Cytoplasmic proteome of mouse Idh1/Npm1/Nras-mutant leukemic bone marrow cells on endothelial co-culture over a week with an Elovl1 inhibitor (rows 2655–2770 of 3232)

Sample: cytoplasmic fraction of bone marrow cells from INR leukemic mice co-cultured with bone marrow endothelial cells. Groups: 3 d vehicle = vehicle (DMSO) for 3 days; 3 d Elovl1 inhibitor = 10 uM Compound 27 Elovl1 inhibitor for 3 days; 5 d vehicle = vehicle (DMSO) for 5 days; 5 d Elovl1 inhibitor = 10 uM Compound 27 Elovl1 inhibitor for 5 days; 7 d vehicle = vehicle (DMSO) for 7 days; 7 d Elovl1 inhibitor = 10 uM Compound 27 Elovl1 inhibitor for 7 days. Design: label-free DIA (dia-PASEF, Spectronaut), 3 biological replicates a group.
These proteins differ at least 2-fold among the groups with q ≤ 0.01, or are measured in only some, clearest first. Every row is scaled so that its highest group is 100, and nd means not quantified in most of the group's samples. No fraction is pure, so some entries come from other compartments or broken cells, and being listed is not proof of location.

| symbol | 3 d vehicle | 3 d Elovl1 inhibitor | 5 d vehicle | 5 d Elovl1 inhibitor | 7 d vehicle | 7 d Elovl1 inhibitor |
| --- | --- | --- | --- | --- | --- | --- |
| Lin52 | 100 | 89 | 88 | 60 | 70 | 25 |
| Eapp | 100 | 92 | 70 | 67 | 46 | 44 |
| Stk11ip | 44 | 51 | 40 | 95 | 83 | 100 |
| Akr1b8 | 38 | 34 | 36 | 57 | 44 | 100 |
| Rab11a | 42 | 55 | 65 | 80 | 100 | 83 |
| Mrpl21 | 70 | 100 | 76 | 54 | 27 | 68 |
| Tpk1 | 64 | 42 | 44 | 55 | 55 | 100 |
| Nfrkb | 65 | 81 | 100 | 78 | 26 | 59 |
| Cox4i1 | 32 | 97 | 40 | 52 | 25 | 100 |
| Ssbp1 | 41 | 70 | 72 | 81 | 100 | 94 |
| Pgam5 | 89 | 100 | 48 | 42 | 50 | 62 |
| Orc3 | 86 | 100 | 75 | 60 | 50 | 40 |
| Mta2 | 98 | 100 | 67 | 58 | 49 | 58 |
| Eea1 | 43 | 57 | 45 | 50 | 100 | 56 |
| Kmt2b | 67 | 100 | 37 | 55 | 39 | 41 |
| Cd9 | 35 | 68 | 74 | 100 | 60 | 71 |
| Rbm7 | 100 | 81 | 96 | 57 | 86 | 48 |
| Birc5 | 100 | 88 | 75 | 66 | 46 | 42 |
| Clock | 74 | 100 | 37 | 74 | 42 | 38 |
| Odf2 | 90 | 100 | 58 | 66 | 61 | 41 |
| Mrpl12 | 45 | 67 | 93 | 100 | 72 | 75 |
| Apmap | 38 | 64 | 37 | 53 | 34 | 100 |
| Mertk | nd | 31 | nd | 47 | nd | 100 |
| Gatd3 | 63 | 87 | 100 | 72 | 40 | 55 |
| Dhx8 | 89 | 100 | 99 | 73 | 70 | 45 |
| Pi4k2b | 74 | 100 | 62 | 78 | 43 | 65 |
| Mrps34 | 86 | 100 | 71 | 66 | 26 | 81 |
| Cmtm6 | 59 | 38 | 53 | 59 | 62 | 100 |
| Myadm | 46 | 81 | 45 | 100 | 67 | 94 |
| Amfr | 47 | 52 | 39 | 65 | 53 | 100 |
| Dennd5b | 100 | 65 | 70 | 63 | 39 | 40 |
| Cd177 | 38 | 41 | 54 | 57 | 100 | 73 |
| Znf512 | 72 | 100 | 42 | 43 | 35 | 41 |
| Otulinl | nd | 54 | 40 | 44 | 91 | 100 |
| Pcgf6 | 100 | 88 | 56 | 52 | 38 | 39 |
| Slc25a4 | 35 | 96 | 34 | 58 | 27 | 100 |
| Rbm42 | 100 | 83 | 72 | 47 | 72 | 32 |
| Acadvl | 60 | 100 | 48 | 57 | 31 | 100 |
| Ahctf1 | 72 | 100 | 49 | 51 | 47 | 56 |
| Itpr2 | 57 | 100 | 37 | 74 | 32 | 90 |
| Erp29 | 46 | 71 | 76 | 97 | 73 | 100 |
| Fdx2 | 68 | 100 | 98 | 97 | 38 | 54 |
| Atp1a1 | 46 | 63 | 50 | 76 | 65 | 100 |
| Etfa | 72 | 100 | 55 | 51 | 34 | 62 |
| Adamts1 | 53 | 100 | 59 | 85 | 46 | 63 |
| Ndufv1 | 36 | 93 | 40 | 64 | 27 | 100 |
| Chchd3 | 30 | 68 | 32 | 44 | 27 | 100 |
| Rpl38 | 100 | 91 | 58 | 58 | 54 | 41 |
| Stard8 | 50 | 50 | 60 | 80 | 68 | 100 |
| Lrrc32 | 53 | 97 | 45 | 91 | 44 | 100 |
| Fdx1 | 84 | 100 | 86 | 59 | 41 | 51 |
| Ptbp2 | 100 | 71 | 75 | 56 | 49 | 42 |
| Armc10 | 67 | 100 | 59 | 68 | 39 | 100 |
| Sesn1 | 100 | 90 | 78 | 56 | 59 | 46 |
| Cd200 | 48 | 38 | 32 | 100 | 59 | 89 |
| Ints12 | 100 | 72 | 82 | 55 | 61 | 44 |
| Psd3 | 59 | 59 | 44 | 72 | 44 | 100 |
| Dmap1 | 100 | 91 | 68 | 57 | 46 | 52 |
| Ppp3cc | 45 | 46 | 71 | 76 | 100 | 85 |
| Tap2 | 33 | 63 | 45 | 50 | 48 | 100 |
| Hccs | 47 | 90 | 45 | 58 | 78 | 100 |
| Adgrg3 | 63 | 45 | 100 | 43 | 90 | 49 |
| Notch2 | 44 | 64 | 65 | 97 | 100 | 100 |
| Lman2 | 65 | 85 | 48 | 86 | 85 | 100 |
| Abca7 | 61 | 47 | 95 | 71 | 97 | 100 |
| Khsrp | 80 | 71 | 78 | 44 | 100 | 71 |
| Slc1a5 | 98 | 98 | 100 | 76 | 81 | 48 |
| Asxl2 | 100 | 86 | 99 | 54 | 56 | 47 |
| Tomm40 | 30 | 73 | 32 | 54 | 27 | 100 |
| Magt1 | 33 | 80 | 43 | 56 | 39 | 100 |
| Smc5 | 100 | 92 | 58 | 47 | 61 | 46 |
| Ethe1 | 70 | 100 | 83 | 49 | 42 | 49 |
| Spcs3 | 33 | 66 | 32 | 52 | 34 | 100 |
| Phlda3 | 100 | 96 | 66 | 63 | 42 | 46 |
| Ndufab1 | 65 | 96 | 100 | 85 | 38 | 66 |
| Agrn | 54 | 82 | 38 | 100 | 33 | 79 |
| Banp | 71 | 100 | 42 | 53 | 36 | 35 |
| Cyp2j6 | 60 | 100 | 35 | 85 | nd | 92 |
| Marchf7 | 97 | 100 | 83 | 85 | 40 | 42 |
| Coq8b | 58 | 100 | 37 | 44 | 32 | 65 |
| Suclg2 | 62 | 100 | 67 | 72 | 34 | 66 |
| Rfx1 | 96 | 100 | 60 | 91 | 36 | 54 |
| Sel1l | 32 | 78 | 33 | 65 | 34 | 100 |
| Abca1 | 63 | 100 | 48 | 85 | 43 | 85 |
| Pnpt1 | 62 | 100 | 90 | 85 | 37 | 58 |
| Atl1 | 86 | 100 | 58 | 71 | 44 | 59 |
| Kin | 100 | 79 | 86 | 51 | 74 | 49 |
| Abcb7 | 44 | 81 | 27 | 55 | 34 | 100 |
| Rmdn3 | 35 | 49 | 48 | 53 | 47 | 100 |
| Mvb12b | 100 | 89 | 81 | 60 | 57 | 44 |
| Bcl7a | 100 | 86 | 40 | 55 | 48 | 42 |
| Tecr | 42 | 100 | 37 | 53 | 32 | 70 |
| Exo5 | 100 | 74 | 77 | 47 | 62 | 48 |
| Spryd4 | 62 | 100 | 48 | 51 | 35 | 61 |
| Q9D2X8 | 100 | 79 | 82 | 73 | 67 | 48 |
| Apoo | 32 | 78 | 40 | 50 | 33 | 100 |
| Cox6b1 | 35 | 55 | 37 | 62 | 43 | 100 |
| Lrp6 | 52 | 89 | 39 | 100 | 73 | 82 |
| Rala | 47 | 61 | 54 | 73 | 58 | 100 |
| Mysm1 | 86 | 100 | 40 | 34 | 44 | 53 |
| Rab33b | 48 | 57 | 69 | 78 | 80 | 100 |
| Hyal1 | 38 | 65 | 44 | 100 | 59 | 46 |
| Abhd16a | 43 | 70 | 38 | 71 | 39 | 100 |
| Ndufa10 | 38 | 97 | 37 | 58 | 29 | 100 |
| Ddost | 32 | 82 | 36 | 58 | 31 | 100 |
| Pdlim4 | 37 | 43 | 55 | 81 | 53 | 100 |
| Rcor2 | 100 | 100 | 48 | 56 | 31 | nd |
| Atp5f1c | 27 | 86 | 33 | 46 | 27 | 100 |
| Zmpste24 | 48 | 100 | 40 | 75 | 35 | 82 |
| Alyref | 100 | 83 | 79 | 57 | 81 | 46 |
| Dbi | 72 | 49 | 97 | 76 | 100 | 87 |
| Flt1 | 57 | 100 | 44 | 60 | 44 | 72 |
| Lrrc59 | 37 | 69 | 37 | 57 | 31 | 100 |
| Atp5po | 31 | 81 | 35 | 51 | 28 | 100 |
| Myef2 | 100 | 77 | 63 | 46 | 44 | 44 |
| Zc3h11a | 100 | 78 | 74 | 52 | 68 | 47 |